Protein levels in human A2058, A2780 and AGS cancer cells with and without an extra copy of chromosome arm 1q (rows 1–161 of 3866)

Gain of the long arm of chromosome 1 (1q) is among the most common copy-number changes in human cancers. Three cancer cell lines that carry three copies of 1q were compared with derived clones that have been reduced to two copies: A2058 melanoma, A2780 ovarian cancer and AGS gastric adenocarcinoma. Comparing each parental line with its own disomic derivative is meant to show which protein differences follow 1q dosage in an otherwise matched background.

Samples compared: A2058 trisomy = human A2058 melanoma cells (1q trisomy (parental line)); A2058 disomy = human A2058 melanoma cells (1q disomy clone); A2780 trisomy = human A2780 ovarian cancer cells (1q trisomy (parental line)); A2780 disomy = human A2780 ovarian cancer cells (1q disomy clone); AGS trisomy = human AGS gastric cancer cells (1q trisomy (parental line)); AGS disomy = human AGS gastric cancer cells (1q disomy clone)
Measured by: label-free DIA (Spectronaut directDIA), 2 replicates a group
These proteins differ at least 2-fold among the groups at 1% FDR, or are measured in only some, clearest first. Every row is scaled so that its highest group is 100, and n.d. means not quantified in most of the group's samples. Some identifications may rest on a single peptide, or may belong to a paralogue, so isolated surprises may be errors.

NEXN; A2058 trisomy = 14, A2058 disomy = 26, A2780 trisomy = 100, A2780 disomy = 54, AGS trisomy = n.d., AGS disomy = <1
MGMT; A2058 trisomy = <1, A2058 disomy = 3, A2780 trisomy = 25, A2780 disomy = 24, AGS trisomy = 100, AGS disomy = 89
RAC2; A2058 trisomy = <1, A2058 disomy = 1, A2780 trisomy = n.d., A2780 disomy = 3, AGS trisomy = <1, AGS disomy = 100
ANXA1; A2058 trisomy = 39, A2058 disomy = 100, A2780 trisomy = <1, A2780 disomy = 31, AGS trisomy = 37, AGS disomy = 72
LGALS3; A2058 trisomy = 41, A2058 disomy = 30, A2780 trisomy = <1, A2780 disomy = 1, AGS trisomy = 85, AGS disomy = 100
S100A6; A2058 trisomy = 5, A2058 disomy = 9, A2780 trisomy = <1, A2780 disomy = 4, AGS trisomy = 100, AGS disomy = 73
TGM2; A2058 trisomy = 5, A2058 disomy = 100, A2780 trisomy = <1, A2780 disomy = 1, AGS trisomy = <1, AGS disomy = <1
TAGLN2; A2058 trisomy = 23, A2058 disomy = 28, A2780 trisomy = <1, A2780 disomy = 1, AGS trisomy = 100, AGS disomy = 75
ANXA5; A2058 trisomy = 100, A2058 disomy = 69, A2780 trisomy = 30, A2780 disomy = 48, AGS trisomy = <1, AGS disomy = <1
FSCN1; A2058 trisomy = 83, A2058 disomy = 100, A2780 trisomy = 10, A2780 disomy = 7, AGS trisomy = 3, AGS disomy = <1
ISG15; A2058 trisomy = <1, A2058 disomy = 2, A2780 trisomy = 2, A2780 disomy = 2, AGS trisomy = 53, AGS disomy = 100
TAGLN; A2058 trisomy = 2, A2058 disomy = 2, A2780 trisomy = 24, A2780 disomy = 27, AGS trisomy = 100, AGS disomy = 97
KRT8; A2058 trisomy = <1, A2058 disomy = <1, A2780 trisomy = 1, A2780 disomy = <1, AGS trisomy = 84, AGS disomy = 100
S100P; A2058 trisomy = <1, A2058 disomy = <1, A2780 trisomy = n.d., A2780 disomy = 3, AGS trisomy = 100, AGS disomy = 94
KRT18; A2058 trisomy = <1, A2058 disomy = 2, A2780 trisomy = 2, A2780 disomy = 1, AGS trisomy = 91, AGS disomy = 100
ITGA3; A2058 trisomy = 25, A2058 disomy = 100, A2780 trisomy = 2, A2780 disomy = 2, AGS trisomy = 24, AGS disomy = 42
MYOF; A2058 trisomy = 13, A2058 disomy = 27, A2780 trisomy = 3, A2780 disomy = 4, AGS trisomy = 100, AGS disomy = 92
CTSE; A2058 trisomy = <1, A2058 disomy = n.d., A2780 trisomy = n.d., A2780 disomy = n.d., AGS trisomy = 100, AGS disomy = 44
GDF15; A2058 trisomy = 98, A2058 disomy = 18, A2780 trisomy = 1, A2780 disomy = 11, AGS trisomy = 91, AGS disomy = 100
FOXC1; A2058 trisomy = 5, A2058 disomy = 6, A2780 trisomy = <1, A2780 disomy = n.d., AGS trisomy = 100, AGS disomy = 54
MVP; A2058 trisomy = 20, A2058 disomy = 46, A2780 trisomy = 3, A2780 disomy = 11, AGS trisomy = 100, AGS disomy = 82
MARCKS; A2058 trisomy = 51, A2058 disomy = 71, A2780 trisomy = 8, A2780 disomy = 3, AGS trisomy = 78, AGS disomy = 100
ARMC9; A2058 trisomy = 7, A2058 disomy = 7, A2780 trisomy = 78, A2780 disomy = 100, AGS trisomy = 2, AGS disomy = 2
PODXL; A2058 trisomy = 19, A2058 disomy = 39, A2780 trisomy = 1, A2780 disomy = <1, AGS trisomy = 68, AGS disomy = 100
ITGA2; A2058 trisomy = 18, A2058 disomy = 62, A2780 trisomy = 4, A2780 disomy = 3, AGS trisomy = 90, AGS disomy = 100
FLNB; A2058 trisomy = 22, A2058 disomy = 30, A2780 trisomy = 4, A2780 disomy = 4, AGS trisomy = 94, AGS disomy = 100
PHGDH; A2058 trisomy = 100, A2058 disomy = 62, A2780 trisomy = 96, A2780 disomy = 70, AGS trisomy = <1, AGS disomy = 1
IMUP; A2058 trisomy = 12, A2058 disomy = <1, A2780 trisomy = n.d., A2780 disomy = n.d., AGS trisomy = 100, AGS disomy = 89
SPARC; A2058 trisomy = 100, A2058 disomy = 63, A2780 trisomy = 10, A2780 disomy = 13, AGS trisomy = 6, AGS disomy = 2
CLDN6; A2058 trisomy = n.d., A2058 disomy = n.d., A2780 trisomy = 3, A2780 disomy = 2, AGS trisomy = 31, AGS disomy = 100
CAPG; A2058 trisomy = 2, A2058 disomy = 6, A2780 trisomy = <1, A2780 disomy = 1, AGS trisomy = 98, AGS disomy = 100
IGF2BP1; A2058 trisomy = <1, A2058 disomy = 1, A2780 trisomy = 99, A2780 disomy = 100, AGS trisomy = 3, AGS disomy = 4
LGMN; A2058 trisomy = 4, A2058 disomy = 3, A2780 trisomy = 5, A2780 disomy = 6, AGS trisomy = 56, AGS disomy = 100
IFIT3; A2058 trisomy = 5, A2058 disomy = 25, A2780 trisomy = 2, A2780 disomy = 10, AGS trisomy = 25, AGS disomy = 100
FKBP10; A2058 trisomy = 70, A2058 disomy = 73, A2780 trisomy = 93, A2780 disomy = 100, AGS trisomy = <1, AGS disomy = <1
NES; A2058 trisomy = 100, A2058 disomy = 42, A2780 trisomy = 95, A2780 disomy = 71, AGS trisomy = 6, AGS disomy = 5
H1-3; A2058 trisomy = <1, A2058 disomy = 1, A2780 trisomy = 100, A2780 disomy = 55, AGS trisomy = 18, AGS disomy = 12
TES; A2058 trisomy = 57, A2058 disomy = 100, A2780 trisomy = 4, A2780 disomy = 43, AGS trisomy = 81, AGS disomy = 100
RIGI; A2058 trisomy = 3, A2058 disomy = 14, A2780 trisomy = 5, A2780 disomy = 7, AGS trisomy = 54, AGS disomy = 100
SLC2A3; A2058 trisomy = 3, A2058 disomy = 4, A2780 trisomy = 11, A2780 disomy = 14, AGS trisomy = 58, AGS disomy = 100
LGALS8; A2058 trisomy = 69, A2058 disomy = 88, A2780 trisomy = <1, A2780 disomy = n.d., AGS trisomy = 98, AGS disomy = 100
HMGA2; A2058 trisomy = 3, A2058 disomy = 9, A2780 trisomy = 100, A2780 disomy = 78, AGS trisomy = 3, AGS disomy = 3
TLE1; A2058 trisomy = 65, A2058 disomy = 36, A2780 trisomy = 20, A2780 disomy = 3, AGS trisomy = 97, AGS disomy = 100
MAL2; A2058 trisomy = 2, A2058 disomy = <1, A2780 trisomy = n.d., A2780 disomy = n.d., AGS trisomy = 92, AGS disomy = 100
CRIP1; A2058 trisomy = 8, A2058 disomy = <1, A2780 trisomy = 2, A2780 disomy = 4, AGS trisomy = 100, AGS disomy = 98
NIBAN1; A2058 trisomy = 100, A2058 disomy = 63, A2780 trisomy = 9, A2780 disomy = 3, AGS trisomy = 9, AGS disomy = 5
CDKN2A; A2058 trisomy = 76, A2058 disomy = 100, A2780 trisomy = 3, A2780 disomy = 3, AGS trisomy = 15, AGS disomy = 11
GAPDHS; A2058 trisomy = 92, A2058 disomy = 100, A2780 trisomy = 48, A2780 disomy = 2, AGS trisomy = 66, AGS disomy = 65
JUP; A2058 trisomy = 5, A2058 disomy = 9, A2780 trisomy = 5, A2780 disomy = 4, AGS trisomy = 64, AGS disomy = 100
IFI35; A2058 trisomy = 66, A2058 disomy = 100, A2780 trisomy = 4, A2780 disomy = 8, AGS trisomy = 18, AGS disomy = 2
FAS; A2058 trisomy = 29, A2058 disomy = 71, A2780 trisomy = 3, A2780 disomy = 14, AGS trisomy = 54, AGS disomy = 100
PGM2L1; A2058 trisomy = 6, A2058 disomy = 5, A2780 trisomy = 4, A2780 disomy = 5, AGS trisomy = 85, AGS disomy = 100
GPC1; A2058 trisomy = 4, A2058 disomy = 8, A2780 trisomy = 17, A2780 disomy = 11, AGS trisomy = 44, AGS disomy = 100
MBLAC2; A2058 trisomy = 80, A2058 disomy = 78, A2780 trisomy = 100, A2780 disomy = 80, AGS trisomy = 11, AGS disomy = 3
MYH14; A2058 trisomy = 6, A2058 disomy = 4, A2780 trisomy = 5, A2780 disomy = 5, AGS trisomy = 95, AGS disomy = 100
HPGD; A2058 trisomy = 2, A2058 disomy = 1, A2780 trisomy = 3, A2780 disomy = 18, AGS trisomy = 24, AGS disomy = 100
LMO7; A2058 trisomy = 28, A2058 disomy = 43, A2780 trisomy = 3, A2780 disomy = 5, AGS trisomy = 100, AGS disomy = 87
PPP1R13L; A2058 trisomy = 4, A2058 disomy = 6, A2780 trisomy = 12, A2780 disomy = 12, AGS trisomy = 91, AGS disomy = 100
S100A16; A2058 trisomy = 43, A2058 disomy = 36, A2780 trisomy = 2, A2780 disomy = <1, AGS trisomy = 100, AGS disomy = 95
CBR3; A2058 trisomy = 100, A2058 disomy = 76, A2780 trisomy = 10, A2780 disomy = 3, AGS trisomy = 26, AGS disomy = 28
MEST; A2058 trisomy = 22, A2058 disomy = 3, A2780 trisomy = 5, A2780 disomy = 100, AGS trisomy = 9, AGS disomy = 11
CRABP2; A2058 trisomy = 4, A2058 disomy = 4, A2780 trisomy = 100, A2780 disomy = 32, AGS trisomy = 77, AGS disomy = 69
PALLD; A2058 trisomy = 66, A2058 disomy = 76, A2780 trisomy = 14, A2780 disomy = 3, AGS trisomy = 100, AGS disomy = 76
VWA1; A2058 trisomy = 3, A2058 disomy = n.d., A2780 trisomy = 19, A2780 disomy = 25, AGS trisomy = 52, AGS disomy = 100
KRT19; A2058 trisomy = 1, A2058 disomy = 2, A2780 trisomy = 1, A2780 disomy = 1, AGS trisomy = 100, AGS disomy = 94
CKMT1A; A2058 trisomy = 6, A2058 disomy = 5, A2780 trisomy = 67, A2780 disomy = 100, AGS trisomy = 29, AGS disomy = 22
CLIC3; A2058 trisomy = n.d., A2058 disomy = <1, A2780 trisomy = 11, A2780 disomy = 21, AGS trisomy = 67, AGS disomy = 100
GSTM4; A2058 trisomy = 10, A2058 disomy = 7, A2780 trisomy = 4, A2780 disomy = 4, AGS trisomy = 100, AGS disomy = 17
FKBP5; A2058 trisomy = 6, A2058 disomy = 8, A2780 trisomy = 95, A2780 disomy = 100, AGS trisomy = 15, AGS disomy = 13
IFIT1; A2058 trisomy = 5, A2058 disomy = 21, A2780 trisomy = 5, A2780 disomy = 25, AGS trisomy = 20, AGS disomy = 100
VIM; A2058 trisomy = 61, A2058 disomy = 77, A2780 trisomy = 83, A2780 disomy = 100, AGS trisomy = 2, AGS disomy = 4
ALDH3A1; A2058 trisomy = 5, A2058 disomy = n.d., A2780 trisomy = 9, A2780 disomy = <1, AGS trisomy = 100, AGS disomy = 33
RDH10; A2058 trisomy = 4, A2058 disomy = 38, A2780 trisomy = 100, A2780 disomy = 73, AGS trisomy = 3, AGS disomy = 4
SQOR; A2058 trisomy = 11, A2058 disomy = 51, A2780 trisomy = 4, A2780 disomy = 8, AGS trisomy = 76, AGS disomy = 100
APOL2; A2058 trisomy = 12, A2058 disomy = 19, A2780 trisomy = 5, A2780 disomy = 11, AGS trisomy = 65, AGS disomy = 100
HLTF; A2058 trisomy = 70, A2058 disomy = 61, A2780 trisomy = 100, A2780 disomy = 82, AGS trisomy = 10, AGS disomy = <1
FGD1; A2058 trisomy = 75, A2058 disomy = 33, A2780 trisomy = 100, A2780 disomy = 89, AGS trisomy = n.d., AGS disomy = 2
QPRT; A2058 trisomy = 100, A2058 disomy = 55, A2780 trisomy = 62, A2780 disomy = 63, AGS trisomy = 23, AGS disomy = 1
ANXA3; A2058 trisomy = 2, A2058 disomy = <1, A2780 trisomy = <1, A2780 disomy = 1, AGS trisomy = 100, AGS disomy = 87
SDC4; A2058 trisomy = 7, A2058 disomy = 12, A2780 trisomy = 6, A2780 disomy = 4, AGS trisomy = 45, AGS disomy = 100
SLC7A2; A2058 trisomy = 95, A2058 disomy = 49, A2780 trisomy = 100, A2780 disomy = 91, AGS trisomy = n.d., AGS disomy = 3
CD44; A2058 trisomy = 45, A2058 disomy = 100, A2780 trisomy = n.d., A2780 disomy = <1, AGS trisomy = 10, AGS disomy = 14
HSPA1A/HSPA1B; A2058 trisomy = 59, A2058 disomy = 100, A2780 trisomy = 8, A2780 disomy = 6, AGS trisomy = 28, AGS disomy = 31
SP100; A2058 trisomy = 45, A2058 disomy = 100, A2780 trisomy = 2, A2780 disomy = n.d., AGS trisomy = 79, AGS disomy = 98
RBPMS; A2058 trisomy = 11, A2058 disomy = 7, A2780 trisomy = 84, A2780 disomy = 100, AGS trisomy = 16, AGS disomy = 20
CAVIN1; A2058 trisomy = 23, A2058 disomy = 100, A2780 trisomy = 8, A2780 disomy = 11, AGS trisomy = 6, AGS disomy = 7
RMDN2; A2058 trisomy = 16, A2058 disomy = 11, A2780 trisomy = 100, A2780 disomy = 31, AGS trisomy = 2, AGS disomy = 12
SLC2A1; A2058 trisomy = 8, A2058 disomy = 19, A2780 trisomy = 9, A2780 disomy = 8, AGS trisomy = 57, AGS disomy = 100
SATB1; A2058 trisomy = 6, A2058 disomy = 9, A2780 trisomy = 100, A2780 disomy = 42, AGS trisomy = n.d., AGS disomy = 1
LIPA; A2058 trisomy = 7, A2058 disomy = 6, A2780 trisomy = 16, A2780 disomy = 100, AGS trisomy = 11, AGS disomy = 14
F3; A2058 trisomy = <1, A2058 disomy = 34, A2780 trisomy = n.d., A2780 disomy = n.d., AGS trisomy = 17, AGS disomy = 100
ERO1B; A2058 trisomy = 100, A2058 disomy = 50, A2780 trisomy = 11, A2780 disomy = 14, AGS trisomy = 6, AGS disomy = 69
TUBB3; A2058 trisomy = 32, A2058 disomy = 27, A2780 trisomy = 6, A2780 disomy = 6, AGS trisomy = 98, AGS disomy = 100
S100A11; A2058 trisomy = 13, A2058 disomy = 16, A2780 trisomy = 5, A2780 disomy = 6, AGS trisomy = 100, AGS disomy = 95
INF2; A2058 trisomy = 40, A2058 disomy = 38, A2780 trisomy = 7, A2780 disomy = 8, AGS trisomy = 100, AGS disomy = 96
DSP; A2058 trisomy = 8, A2058 disomy = 5, A2780 trisomy = 9, A2780 disomy = 9, AGS trisomy = 81, AGS disomy = 100
RBM47; A2058 trisomy = 14, A2058 disomy = 26, A2780 trisomy = 3, A2780 disomy = 4, AGS trisomy = 100, AGS disomy = 79
GSTM1; A2058 trisomy = 7, A2058 disomy = 4, A2780 trisomy = 30, A2780 disomy = 27, AGS trisomy = 100, AGS disomy = 30
CPVL; A2058 trisomy = 5, A2058 disomy = 17, A2780 trisomy = 3, A2780 disomy = 100, AGS trisomy = 27, AGS disomy = 26
CTNNB1; A2058 trisomy = 20, A2058 disomy = 20, A2780 trisomy = 8, A2780 disomy = 10, AGS trisomy = 82, AGS disomy = 100
PROCR; A2058 trisomy = 50, A2058 disomy = 57, A2780 trisomy = 6, A2780 disomy = 5, AGS trisomy = 59, AGS disomy = 100
TJP2; A2058 trisomy = 14, A2058 disomy = 15, A2780 trisomy = 7, A2780 disomy = 7, AGS trisomy = 100, AGS disomy = 77
LMNA; A2058 trisomy = 47, A2058 disomy = 37, A2780 trisomy = 9, A2780 disomy = 8, AGS trisomy = 100, AGS disomy = 80
PDLIM1; A2058 trisomy = 10, A2058 disomy = 15, A2780 trisomy = 2, A2780 disomy = <1, AGS trisomy = 95, AGS disomy = 100
DDB2; A2058 trisomy = 7, A2058 disomy = 8, A2780 trisomy = 18, A2780 disomy = 23, AGS trisomy = 71, AGS disomy = 100
HSPB1; A2058 trisomy = 52, A2058 disomy = 74, A2780 trisomy = 7, A2780 disomy = 30, AGS trisomy = 82, AGS disomy = 100
CDKN2B; A2058 trisomy = 4, A2058 disomy = 7, A2780 trisomy = n.d., A2780 disomy = n.d., AGS trisomy = 100, AGS disomy = 83
MAP1B; A2058 trisomy = 36, A2058 disomy = 100, A2780 trisomy = 38, A2780 disomy = 27, AGS trisomy = 8, AGS disomy = 23
GSTM3; A2058 trisomy = 9, A2058 disomy = 13, A2780 trisomy = 7, A2780 disomy = 9, AGS trisomy = 100, AGS disomy = 46
ANXA2; A2058 trisomy = 23, A2058 disomy = 32, A2780 trisomy = 7, A2780 disomy = 7, AGS trisomy = 88, AGS disomy = 100
RBMS3; A2058 trisomy = 16, A2058 disomy = 46, A2780 trisomy = 97, A2780 disomy = 100, AGS trisomy = n.d., AGS disomy = <1
SERPINB8; A2058 trisomy = 36, A2058 disomy = 100, A2780 trisomy = 6, A2780 disomy = 10, AGS trisomy = 13, AGS disomy = 12
PLEC; A2058 trisomy = 21, A2058 disomy = 38, A2780 trisomy = 9, A2780 disomy = 11, AGS trisomy = 81, AGS disomy = 100
EPB41L5; A2058 trisomy = 20, A2058 disomy = 5, A2780 trisomy = 54, A2780 disomy = 68, AGS trisomy = 86, AGS disomy = 100
ANXA6; A2058 trisomy = 35, A2058 disomy = 54, A2780 trisomy = 53, A2780 disomy = 100, AGS trisomy = 11, AGS disomy = 4
PPL; A2058 trisomy = 7, A2058 disomy = 11, A2780 trisomy = 6, A2780 disomy = 6, AGS trisomy = 69, AGS disomy = 100
SERPINB1; A2058 trisomy = 11, A2058 disomy = 14, A2780 trisomy = 3, A2780 disomy = 9, AGS trisomy = 100, AGS disomy = 93
SLC26A2; A2058 trisomy = 100, A2058 disomy = 83, A2780 trisomy = 14, A2780 disomy = 11, AGS trisomy = 7, AGS disomy = 4
TINAGL1; A2058 trisomy = 2, A2058 disomy = 29, A2780 trisomy = 55, A2780 disomy = n.d., AGS trisomy = 62, AGS disomy = 100
PSMD5; A2058 trisomy = 52, A2058 disomy = 55, A2780 trisomy = 100, A2780 disomy = 83, AGS trisomy = 3, AGS disomy = 8
SARM1; A2058 trisomy = 43, A2058 disomy = 10, A2780 trisomy = 88, A2780 disomy = 100, AGS trisomy = 8, AGS disomy = 2
ALCAM; A2058 trisomy = 29, A2058 disomy = 66, A2780 trisomy = 100, A2780 disomy = 6, AGS trisomy = 73, AGS disomy = 49
S100A4; A2058 trisomy = 31, A2058 disomy = 6, A2780 trisomy = 100, A2780 disomy = 37, AGS trisomy = 24, AGS disomy = 71
PLD3; A2058 trisomy = 7, A2058 disomy = 14, A2780 trisomy = 100, A2780 disomy = 74, AGS trisomy = 21, AGS disomy = 21
QKI; A2058 trisomy = 100, A2058 disomy = 58, A2780 trisomy = 91, A2780 disomy = 72, AGS trisomy = 4, AGS disomy = n.d.
OSTF1; A2058 trisomy = 41, A2058 disomy = 59, A2780 trisomy = 4, A2780 disomy = 11, AGS trisomy = 85, AGS disomy = 100
OAS3; A2058 trisomy = 8, A2058 disomy = 23, A2780 trisomy = 5, A2780 disomy = 6, AGS trisomy = 91, AGS disomy = 100
CEACAM1; A2058 trisomy = 9, A2058 disomy = 5, A2780 trisomy = n.d., A2780 disomy = n.d., AGS trisomy = 26, AGS disomy = 100
ITGA1; A2058 trisomy = 37, A2058 disomy = 100, A2780 trisomy = 24, A2780 disomy = 11, AGS trisomy = 4, AGS disomy = 2
MGARP; A2058 trisomy = n.d., A2058 disomy = 100, A2780 trisomy = <1, A2780 disomy = 2, AGS trisomy = n.d., AGS disomy = n.d.
UPP1; A2058 trisomy = 100, A2058 disomy = 79, A2780 trisomy = 7, A2780 disomy = 20, AGS trisomy = 6, AGS disomy = 8
GMDS; A2058 trisomy = 31, A2058 disomy = 21, A2780 trisomy = 12, A2780 disomy = 10, AGS trisomy = 100, AGS disomy = 70
DPH6; A2058 trisomy = 4, A2058 disomy = n.d., A2780 trisomy = n.d., A2780 disomy = n.d., AGS trisomy = 100, AGS disomy = 83
ABAT; A2058 trisomy = 8, A2058 disomy = 5, A2780 trisomy = 13, A2780 disomy = 19, AGS trisomy = 59, AGS disomy = 100
MT1X; A2058 trisomy = 17, A2058 disomy = 100, A2780 trisomy = 2, A2780 disomy = <1, AGS trisomy = 1, AGS disomy = 3
PON2; A2058 trisomy = 88, A2058 disomy = 100, A2780 trisomy = 9, A2780 disomy = 7, AGS trisomy = 32, AGS disomy = 30
SPRY4; A2058 trisomy = 29, A2058 disomy = 44, A2780 trisomy = 44, A2780 disomy = 100, AGS trisomy = 8, AGS disomy = 9
SOAT1; A2058 trisomy = 72, A2058 disomy = 71, A2780 trisomy = 100, A2780 disomy = 58, AGS trisomy = 6, AGS disomy = 5
CEP170B; A2058 trisomy = 14, A2058 disomy = 12, A2780 trisomy = 7, A2780 disomy = 10, AGS trisomy = 100, AGS disomy = 97
NHS; A2058 trisomy = 3, A2058 disomy = 13, A2780 trisomy = n.d., A2780 disomy = n.d., AGS trisomy = 100, AGS disomy = 98
AHNAK; A2058 trisomy = 17, A2058 disomy = 38, A2780 trisomy = 10, A2780 disomy = 13, AGS trisomy = 80, AGS disomy = 100
HMGCS1; A2058 trisomy = 26, A2058 disomy = 10, A2780 trisomy = 12, A2780 disomy = 14, AGS trisomy = 55, AGS disomy = 100
GALC; A2058 trisomy = 5, A2058 disomy = 6, A2780 trisomy = 9, A2780 disomy = 11, AGS trisomy = 100, AGS disomy = 22
B2M; A2058 trisomy = 36, A2058 disomy = 52, A2780 trisomy = 8, A2780 disomy = 11, AGS trisomy = 70, AGS disomy = 100
F11R; A2058 trisomy = 20, A2058 disomy = 18, A2780 trisomy = 6, A2780 disomy = 7, AGS trisomy = 97, AGS disomy = 100
SH3KBP1; A2058 trisomy = 39, A2058 disomy = 72, A2780 trisomy = 8, A2780 disomy = 6, AGS trisomy = 86, AGS disomy = 100
EPS8; A2058 trisomy = 100, A2058 disomy = 47, A2780 trisomy = 13, A2780 disomy = 3, AGS trisomy = 24, AGS disomy = 20
ITPR3; A2058 trisomy = 58, A2058 disomy = 86, A2780 trisomy = 8, A2780 disomy = 6, AGS trisomy = 62, AGS disomy = 100
PYGB; A2058 trisomy = 100, A2058 disomy = 52, A2780 trisomy = 10, A2780 disomy = 12, AGS trisomy = 42, AGS disomy = 39
CORO2A; A2058 trisomy = 30, A2058 disomy = 29, A2780 trisomy = 4, A2780 disomy = 13, AGS trisomy = 100, AGS disomy = 96
CD248; A2058 trisomy = 3, A2058 disomy = 26, A2780 trisomy = 100, A2780 disomy = 17, AGS trisomy = n.d., AGS disomy = n.d.
SH3BGRL2; A2058 trisomy = 2, A2058 disomy = 3, A2780 trisomy = 12, A2780 disomy = 12, AGS trisomy = 93, AGS disomy = 100
MOXD1; A2058 trisomy = 100, A2058 disomy = 33, A2780 trisomy = 10, A2780 disomy = 6, AGS trisomy = 6, AGS disomy = 4
GSDMD; A2058 trisomy = 83, A2058 disomy = 100, A2780 trisomy = 3, A2780 disomy = 83, AGS trisomy = 42, AGS disomy = n.d.
INPP5F; A2058 trisomy = 100, A2058 disomy = 46, A2780 trisomy = 13, A2780 disomy = 13, AGS trisomy = 7, AGS disomy = 7
SIPA1L3; A2058 trisomy = 15, A2058 disomy = 21, A2780 trisomy = 8, A2780 disomy = 8, AGS trisomy = 100, AGS disomy = 51
MELTF; A2058 trisomy = 100, A2058 disomy = 87, A2780 trisomy = 5, A2780 disomy = 3, AGS trisomy = 46, AGS disomy = 65
TBX2; A2058 trisomy = 25, A2058 disomy = 9, A2780 trisomy = 91, A2780 disomy = 100, AGS trisomy = 7, AGS disomy = 4
DCXR; A2058 trisomy = 11, A2058 disomy = 8, A2780 trisomy = 21, A2780 disomy = 20, AGS trisomy = 100, AGS disomy = 89
MYO1E; A2058 trisomy = 61, A2058 disomy = 70, A2780 trisomy = 9, A2780 disomy = 14, AGS trisomy = 91, AGS disomy = 100
STEAP3; A2058 trisomy = 32, A2058 disomy = 94, A2780 trisomy = 9, A2780 disomy = 13, AGS trisomy = 100, AGS disomy = 53

The largest contrasts follow cell-line identity. The AGS groups carry the epithelial and gastric proteins keratins 8 and 18, S100P, cathepsin E and claudin-6, while the A2058 melanoma groups are highest for SPARC and fascin. Each disomic line is a single derived clone, so some differences within a line, such as the much higher transglutaminase 2 in the A2058 disomic clone, may reflect clonal variation rather than 1q copy number.